Title: Protein distribution across serial ultrafiltration retentates of Saccharomyces cerevisiae lysate [1-294 of 1177]

A cleared native lysate of baker's yeast (strain BY4716, grown in rich glucose medium to mid-log phase) was passed in turn through ultrafiltration membranes with nominal cutoffs of 100, 50 and 30 kDa, and the material retained on each membrane was collected. Proteins that sit in large assemblies tend to be held back by the higher cutoffs, while free monomers pass through to later filters, so the retentate in which a protein is most abundant hints at its assembly state. These are the conventional trypsin-only digests that serve as protein-level controls for limited-proteolysis experiments on the same fractions.

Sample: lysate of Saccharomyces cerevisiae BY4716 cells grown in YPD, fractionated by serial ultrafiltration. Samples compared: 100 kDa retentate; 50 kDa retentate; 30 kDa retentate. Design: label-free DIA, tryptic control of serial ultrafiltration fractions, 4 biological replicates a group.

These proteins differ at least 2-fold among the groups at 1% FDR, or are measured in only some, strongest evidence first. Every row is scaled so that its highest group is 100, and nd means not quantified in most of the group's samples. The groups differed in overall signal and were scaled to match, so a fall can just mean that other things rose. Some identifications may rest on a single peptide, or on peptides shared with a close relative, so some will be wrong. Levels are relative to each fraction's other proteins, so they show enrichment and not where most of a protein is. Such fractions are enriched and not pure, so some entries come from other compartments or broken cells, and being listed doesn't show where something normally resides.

gene name	protein name	100 kDa retentate	50 kDa retentate	30 kDa retentate
RPS29A	Small ribosomal subunit protein uS14A	100	<1	<1
RPL32	Large ribosomal subunit protein eL32	100	<1	<1
RPL10	Large ribosomal subunit protein uL16	100	<1	<1
RPL2A/RPL2B	Large ribosomal subunit protein uL2A	100	<1	<1
RPS23A/RPS23B	Small ribosomal subunit protein uS12A	100	nd	<1
RPS24A/RPS24B	Small ribosomal subunit protein eS24A	100	<1	<1
RPL38	Large ribosomal subunit protein eL38	100	<1	<1
RPL16B	Large ribosomal subunit protein uL13B	100	<1	<1
RNA14	mRNA 3'-end-processing protein RNA14	100	1	<1
RPL43A/RPL43B	Large ribosomal subunit protein eL43A	100	<1	<1
RPL36B	Large ribosomal subunit protein eL36B	100	<1	<1
RPS8A/RPS8B	Small ribosomal subunit protein eS8A	100	1	<1
RPL42A/RPL42B	Large ribosomal subunit protein eL42A	100	<1	<1
RPS27A/RPS27B	Small ribosomal subunit protein eS27A	100	1	<1
RPL17A	Large ribosomal subunit protein uL22A	100	<1	<1
RPL31A	Large ribosomal subunit protein eL31A	100	<1	<1
RPS6A/RPS6B	Small ribosomal subunit protein eS6A	100	<1	<1
RPS11A/RPS11B	Small ribosomal subunit protein uS17A	100	<1	<1
RPS17A/RPS17B	Small ribosomal subunit protein eS17A	100	<1	<1
RPL19A/RPL19B	Large ribosomal subunit protein eL19A	100	<1	<1
RPL27A	Large ribosomal subunit protein eL27A	100	2	1
RPL24A	Large ribosomal subunit protein eL24A	100	<1	<1
RPS20	Small ribosomal subunit protein uS10	100	1	<1
RPS30A/RPS30B	Small ribosomal subunit protein eS30A	100	<1	<1
RPS15	Small ribosomal subunit protein uS19	100	<1	<1
PMA1	Plasma membrane ATPase 1	100	2	1
RPS9B	Small ribosomal subunit protein uS4B	100	3	<1
COA6	Cytochrome c oxidase assembly factor 6	100	1	2
RPS5	Small ribosomal subunit protein uS7	100	2	2
RPL8A	Large ribosomal subunit protein eL8A	100	2	2
RPL16A	Large ribosomal subunit protein uL13A	100	1	2
RPS16A/RPS16B	Small ribosomal subunit protein uS9A	100	2	1
RPL33A	Large ribosomal subunit protein eL33A	100	nd	<1
RPS19B	Small ribosomal subunit protein eS19B	100	<1	nd
RPS25A	Small ribosomal subunit protein eS25A	100	1	nd
RPS31	Ubiquitin-ribosomal protein eS31 fusion protein	100	1	3
CYS3	Cystathionine gamma-lyase	100	29	<1
RPS28A	Small ribosomal subunit protein eS28A	100	4	2
RPS29B	Small ribosomal subunit protein uS14B	100	<1	<1
RPL35A/RPL35B	Large ribosomal subunit protein uL29A	100	2	2
ADE16	Bifunctional purine biosynthesis protein ADE16	100	46	<1
RPL4B	Large ribosomal subunit protein uL4B	100	3	2
RSM19	Small ribosomal subunit protein uS19m	100	2	2
RPL37B	Large ribosomal subunit protein eL37B	100	<1	nd
RPS22A/RPS22B	Small ribosomal subunit protein uS8A	100	<1	<1
HHT1	Histone H3	100	nd	1
RPL23A/RPL23B	Large ribosomal subunit protein uL14A	100	1	2
RPS26A	Small ribosomal subunit protein eS26A	100	2	2
RPL25	Large ribosomal subunit protein uL23	100	2	<1
SAH1	Adenosylhomocysteinase	100	21	<1
PUP2	Proteasome subunit alpha type-5	100	7	2
TDH3	Glyceraldehyde-3-phosphate dehydrogenase 3	100	59	<1
RPL21A	Large ribosomal subunit protein eL21A	100	3	3
RPL26A	Large ribosomal subunit protein uL24A	100	1	nd
SAK1	SNF1-activating kinase 1	100	36	<1
RPL13A	Large ribosomal subunit protein eL13A	100	3	2
PRO2	Gamma-glutamyl phosphate reductase	100	37	2
POR1	Non-selective voltage-gated ion channel 1	100	4	4
GAS1	1,3-beta-glucanosyltransferase GAS1	100	37	2
RPS14B	Small ribosomal subunit protein uS11B	100	5	3
RPL37A	Large ribosomal subunit protein eL37A	100	<1	nd
ECM33	Cell wall protein ECM33	100	51	3
HTB2	Histone H2B.2	15	100	1
RPL8B	Large ribosomal subunit protein eL8B	100	5	3
RPS4A/RPS4B	Small ribosomal subunit protein eS4A	100	4	2
RPS7B	Small ribosomal subunit protein eS7B	100	6	4
RPS21B	Small ribosomal subunit protein eS21B	100	6	5
ASP1	L-asparaginase 1	100	17	2
APE3	Aminopeptidase Y	47	100	4
TCD2	tRNA threonylcarbamoyladenosine dehydratase 2	100	3	3
RPL5	Large ribosomal subunit protein uL18	100	4	5
RPL3	Large ribosomal subunit protein uL3	100	nd	<1
HPR1	THO complex subunit HPR1	100	3	7
RPL18A/RPL18B	Large ribosomal subunit protein eL18A	100	2	2
RPL4A	Large ribosomal subunit protein uL4A	100	4	5
RPL26B	Large ribosomal subunit protein uL24B	100	3	5
SUR7	Protein SUR7	100	2	6
PDR5	Pleiotropic ABC efflux transporter of multiple drugs	100	2	5
RPS14A	Small ribosomal subunit protein uS11A	100	11	3
PIR1	Cell wall mannoprotein PIR1	4	100	42
APE1	Vacuolar aminopeptidase 1	100	6	2
RPS2	Small ribosomal subunit protein uS5	100	2	2
YGP1	Protein YGP1	100	64	3
PRC1	Carboxypeptidase Y	52	100	4
RPL7A	Large ribosomal subunit protein uL30A	100	4	3
ERG10	Acetyl-CoA acetyltransferase	100	83	2
GPM1	Phosphoglycerate mutase 1	100	84	4
RPS3	Small ribosomal subunit protein uS3	100	5	4
HTA1	Histone H2A.1	100	4	5
RPS9A	Small ribosomal subunit protein uS4A	100	2	1
SAG1	Alpha-agglutinin	14	100	3
ADE17	Bifunctional purine biosynthesis protein ADE17	100	69	2
TFS1	Carboxypeptidase Y inhibitor	79	100	6
RPL22A	Large ribosomal subunit protein eL22A	100	4	11
ACC1	Acetyl-CoA carboxylase	100	6	6
RPL13B	Large ribosomal subunit protein eL13B	100	4	3
RIM1	Single-stranded DNA-binding protein RIM1, mitochondrial	100	34	6
ARO7	Chorismate mutase	2	100	2
PRE9	Proteasome subunit alpha type-3	100	6	9
GAS5	1,3-beta-glucanosyltransferase GAS5	100	59	6
PRE1	Proteasome subunit beta type-4	100	nd	2
RPS1A	Small ribosomal subunit protein eS1A	100	6	5
SNZ3/SNZ2/SNZ1	Probable pyridoxal 5'-phosphate synthase subunit SNZ3	100	nd	3
HTZ1	Histone H2A.Z	100	5	6
ERV25	Endoplasmic reticulum vesicle protein 25	100	5	8
PFK1	ATP-dependent 6-phosphofructokinase subunit alpha	100	7	17
SRP1	Importin subunit alpha	4	100	7
TDH1	Glyceraldehyde-3-phosphate dehydrogenase 1	100	62	3
RPS1B	Small ribosomal subunit protein eS1B	100	3	6
ALD6	Magnesium-activated aldehyde dehydrogenase, cytosolic	100	22	2
ARO8	Aromatic/aminoadipate aminotransferase 1	100	48	1
RPS21A	Small ribosomal subunit protein eS21A	100	8	6
BMH2	Protein BMH2	92	100	9
RPL9A	Large ribosomal subunit protein uL6A	100	5	nd
PIL1	Sphingolipid long chain base-responsive protein PIL1	100	11	9
RPL6B	Large ribosomal subunit protein eL6B	100	7	8
PUF6	Pumilio homology domain family member 6	100	7	7
GDH1	NADP-specific glutamate dehydrogenase 1	100	3	nd
IDH1	Isocitrate dehydrogenase [NAD] subunit 1, mitochondrial	100	13	5
ADI1	Acireductone dioxygenase	8	20	100
TRM5	tRNA (guanine(37)-N(1))-methyltransferase	100	34	4
HSP26	Heat shock protein 26	100	12	15
SSS1	Protein transport protein SSS1	100	6	8
HHF1	Histone H4	100	nd	4
ADE6	Phosphoribosylformylglycinamidine synthase	100	37	2
HTB1	Histone H2B.1	100	nd	4
SMC2	Structural maintenance of chromosomes protein 2	100	64	3
GIP4	GLC7-interacting protein 4	100	4	2
PRE8	Proteasome subunit alpha type-2	100	nd	5
GAR1	H/ACA ribonucleoprotein complex subunit GAR1	100	5	24
TKL1	Transketolase 1	100	67	3
CDC19	Pyruvate kinase 1	100	31	3
GVP36	Protein GVP36	100	24	11
PDI1	Protein disulfide-isomerase	100	71	10
VPS72	Vacuolar protein sorting-associated protein 72	100	94	10
RPL28	Large ribosomal subunit protein uL15	100	5	8
RPL24B	Large ribosomal subunit protein eL24B	100	4	10
RPS0A	Small ribosomal subunit protein uS2A	100	nd	3
IMD3	Inosine-5'-monophosphate dehydrogenase 3	100	10	7
BMH1	Protein BMH1	94	100	12
TRP5	Tryptophan synthase	100	89	8
PTC3	Protein phosphatase 2C homolog 3	100	15	11
RPS18A/RPS18B	Small ribosomal subunit protein uS13A	100	13	6
SPP41	Protein SPP41	60	100	9
RVS161	Reduced viability upon starvation protein 161	100	10	14
YFR006W	Uncharacterized peptidase YFR006W	100	100	3
LSP1	Sphingolipid long chain base-responsive protein LSP1	100	28	11
GTB1	Glucosidase 2 subunit beta	100	4	8
UBC9	SUMO-conjugating enzyme UBC9	6	36	100
ALB1	Ribosome biogenesis protein ALB1	100	13	11
STM1	Suppressor protein STM1	100	11	17
PGI1	Glucose-6-phosphate isomerase	100	52	2
HSP60	Heat shock protein 60, mitochondrial	100	21	13
PRP40	Pre-mRNA-processing protein PRP40	100	54	3
ARO2	Chorismate synthase ARO2	100	95	10
LEU1	3-isopropylmalate dehydratase	100	58	5
PHO4	Phosphate system positive regulatory protein PHO4	10	100	74
RPL20A/RPL20B	Large ribosomal subunit protein eL20A	100	2	2
HBT1	Protein HBT1	11	35	100
YNK1	Nucleoside diphosphate kinase	83	100	6
RPL6A	Large ribosomal subunit protein eL6A	100	9	23
RPL14A	Large ribosomal subunit protein eL14A	100	12	10
MLP2	Protein MLP2	8	80	100
INO80	Chromatin-remodeling ATPase INO80	22	100	8
RPB9	DNA-directed RNA polymerase II subunit RPB9	100	10	18
PDC1	Pyruvate decarboxylase isozyme 1	100	37	3
RPS28B	Small ribosomal subunit protein eS28B	100	8	4
CRH1	Congo red hypersensitive protein 1	23	100	9
PST1	Cell wall mannoprotein PST1	39	100	10
CAP2	F-actin-capping protein subunit beta	100	91	13
ZPR1	Zinc finger chaperone ZPR1	100	92	12
RPA135	DNA-directed RNA polymerase I subunit RPA135	100	78	11
SHM2	Serine hydroxymethyltransferase, cytosolic	100	64	6
LSO2	Protein LSO2	100	nd	3
NUG1	Nuclear GTP-binding protein NUG1	100	16	11
MET6	5-methyltetrahydropteroyltriglutamate--homocysteine methyltransferase	95	100	4
SDH5	Succinate dehydrogenase assembly factor 2, mitochondrial	23	13	100
VPS27	Vacuolar protein sorting-associated protein 27	16	53	100
QCR2	Cytochrome b-c1 complex subunit 2, mitochondrial	100	47	11
MET12	Methylenetetrahydrofolate reductase 1	77	100	6
GPX2	Glutathione peroxidase-like peroxiredoxin 2	11	16	100
LAP3	Cysteine proteinase 1, mitochondrial	100	22	12
HIF1	HAT1-interacting factor 1	nd	100	7
ATP15	ATP synthase subunit epsilon, mitochondrial	100	25	15
BEM3	GTPase-activating protein BEM3	14	49	100
PRB1	Cerevisin	85	100	15
RPA190	DNA-directed RNA polymerase I subunit RPA190	100	11	11
GPD1	Glycerol-3-phosphate dehydrogenase [NAD(+)] 1	7	100	67
URA2	Multifunctional protein URA2	100	16	9
SRP14	Signal recognition particle subunit SRP14	100	nd	10
PRO3	Pyrroline-5-carboxylate reductase	100	16	23
GLO2	Hydroxyacylglutathione hydrolase, cytoplasmic isozyme	18	54	100
GLK1	Glucokinase-1	100	46	10
DSK2	Ubiquitin domain-containing protein DSK2	14	47	100
ASN1	Asparagine synthetase [glutamine-hydrolyzing] 1	100	75	4
TOF2	Topoisomerase 1-associated factor 2	13	69	100
MTC1	Maintenance of telomere capping protein 1	100	16	16
RGA2	Rho-type GTPase-activating protein 2	18	85	100
SVL3	Styryl dye vacuolar localization protein 3	13	28	100
ISU2	Iron sulfur cluster assembly protein 2, mitochondrial	18	16	100
PHO8	Repressible alkaline phosphatase	100	81	12
UBA1	Ubiquitin-activating enzyme E1 1	100	25	7
AIM7	Protein AIM7	13	41	100
VPS1	Vacuolar protein sorting-associated protein 1	100	14	15
PRY3	Cell wall protein PRY3	11	100	25
CPR2	Peptidyl-prolyl cis-trans isomerase B	10	47	100
RPP0	Large ribosomal subunit protein uL10	100	13	13
ASN2	Asparagine synthetase [glutamine-hydrolyzing] 2	100	62	5
ENP1	Essential nuclear protein 1	16	36	100
APE2	Aminopeptidase 2, mitochondrial	100	100	5
SRP21	Signal recognition particle subunit SRP21	100	11	8
ESS1	Peptidyl-prolyl cis-trans isomerase ESS1	18	53	100
BEM1	Bud emergence protein 1	15	70	100
RPL12A/RPL12B	Large ribosomal subunit protein uL11A	100	23	18
SEC9	Protein transport protein SEC9	17	52	100
BAT1	Branched-chain-amino-acid aminotransferase, mitochondrial	38	100	5
AIM3	Altered inheritance of mitochondria protein 3	16	46	100
PRE7	Proteasome subunit beta type-6	100	16	nd
RPL1A/RPL1B	Large ribosomal subunit protein uL1A	100	6	6
UGP1	UTP--glucose-1-phosphate uridylyltransferase	81	100	15
PAR32	Protein PAR32	28	15	100
LCP5	U3 small nucleolar ribonucleoprotein protein LCP5	100	11	43
PTC2	Protein phosphatase 2C homolog 2	56	100	15
DLD3	D-2-hydroxyglutarate--pyruvate transhydrogenase DLD3	72	100	14
REX2	Oligoribonuclease, mitochondrial	57	100	13
ENO1	Enolase 1	92	100	14
TIF3	Eukaryotic translation initiation factor 4B	21	64	100
PBS2	MAP kinase kinase PBS2	17	31	100
ARO3	Phospho-2-dehydro-3-deoxyheptonate aldolase, phenylalanine-inhibited	79	100	10
TRS33	Trafficking protein particle complex subunit 33	100	55	15
DDP1	Diphosphoinositol polyphosphate phosphohydrolase DDP1	20	56	100
SKI2	Antiviral helicase SKI2	11	23	100
RPS7A	Small ribosomal subunit protein eS7A	100	16	21
HIS4	Histidine biosynthesis trifunctional protein	100	49	5
RPN8	26S proteasome regulatory subunit RPN8	100	28	17
HCA4	ATP-dependent RNA helicase HCA4	16	78	100
MDE1	Methylthioribulose-1-phosphate dehydratase	100	15	36
NCP1	NADPH--cytochrome P450 reductase	100	nd	10
HSP82	ATP-dependent molecular chaperone HSP82	100	36	16
INP52	Polyphosphatidylinositol phosphatase INP52	18	86	100
NEW1	[NU+] prion formation protein 1	48	17	100
VTC3	Vacuolar transporter chaperone 3 complex subunit 3	100	14	18
RDL2	Thiosulfate sulfurtransferase RDL2, mitochondrial	20	50	100
LYS21	Homocitrate synthase, mitochondrial	100	10	26
SOD1	Superoxide dismutase [Cu-Zn]	15	80	100
YCK1	Casein kinase I homolog 1	100	11	27
CAR2	Ornithine aminotransferase	62	100	6
ADE4	Amidophosphoribosyltransferase	100	7	nd
PAL1	Protein PAL1	17	42	100
BUD22	Bud site selection protein 22	100	19	13
RPN6	26S proteasome regulatory subunit RPN6	100	23	14
GAL11	Mediator of RNA polymerase II transcription subunit 15	19	25	100
PLB1	Lysophospholipase 1	100	35	6
ZWF1	Glucose-6-phosphate 1-dehydrogenase	100	74	5
TMC1	AN1-type zinc finger protein TMC1	16	32	100
TOH1	Probable circularly permuted 1,3-beta-glucanase YJL171C	100	14	nd
YHR138C	Uncharacterized protein YHR138C	50	100	19
ADE3	C-1-tetrahydrofolate synthase, cytoplasmic	100	21	5
IDP1	Isocitrate dehydrogenase [NADP], mitochondrial	56	100	7
BZZ1	Protein BZZ1	20	43	100
SNC2	Synaptobrevin homolog 2	100	nd	12
OSH6	Oxysterol-binding protein homolog 6	100	nd	10
YPR148C	Uncharacterized protein YPR148C	100	63	20
PIB2	Glutamine sensor PIB2	18	69	100
MMS2	Ubiquitin-conjugating enzyme variant MMS2	20	30	100
ARP3	Actin-related protein 3	100	14	15
XRN1	5'-3' exoribonuclease 1	19	38	100
VMA2	V-type proton ATPase subunit B	100	60	17
HSP42	Heat shock protein 42	100	34	15
PIH1	Protein interacting with Hsp90 1	100	26	10
IGO1	mRNA stability protein IGO1	21	33	100
HOM2	Aspartate-semialdehyde dehydrogenase	100	36	7
ATP14	ATP synthase subunit H, mitochondrial	14	33	100
FBA1	Fructose-bisphosphate aldolase	59	100	12
ECM21	Protein ECM21	19	45	100
MIC10	MICOS complex subunit MIC10	100	20	10
FUM1	Fumarate hydratase, mitochondrial	100	38	12
YIP4	Protein YIP4	100	nd	13
YGR017W	Uncharacterized protein YGR017W	54	100	19
PST2	Protoplast secreted protein 2	100	10	11
ENO2	Enolase 2	96	100	20
ANB1	Eukaryotic translation initiation factor 5A-2	100	24	31
LTP1	Low molecular weight phosphotyrosine protein phosphatase	26	12	100
ABD1	mRNA cap guanine-N(7) methyltransferase	nd	8	100
SUI3	Eukaryotic translation initiation factor 2 subunit beta	18	55	100
MXR1	Peptide methionine sulfoxide reductase	18	32	100
YET3	Endoplasmic reticulum transmembrane protein 3	100	8	26
YRB1	Ran-specific GTPase-activating protein 1	20	65	100
ARC40	Actin-related protein 2/3 complex subunit 1	100	18	16
TOS1	Probable circularly permuted 1,3-beta-glucanase TOS1	38	100	18
BGL2	Glucan 1,3-beta-glucosidase	19	100	39
SET3	SET domain-containing protein 3	nd	17	100
ARG7	Arginine biosynthesis bifunctional protein ArgJ, mitochondrial	93	100	15
GGA1	ADP-ribosylation factor-binding protein GGA1	15	100	46

Proteins of both ribosomal subunits peak in the 100 kDa retentate, as expected for intact ribosomes and ribosomal subunits that are far too large to pass that membrane, and histones show a similar trend, consistent with retention of nucleosomes. The small SUMO-conjugating enzyme UBC9 instead peaks in the 30 kDa retentate. Membrane cutoffs are nominal and retention also depends on protein shape and filter clogging, so the fractions overlap rather than separating cleanly by size.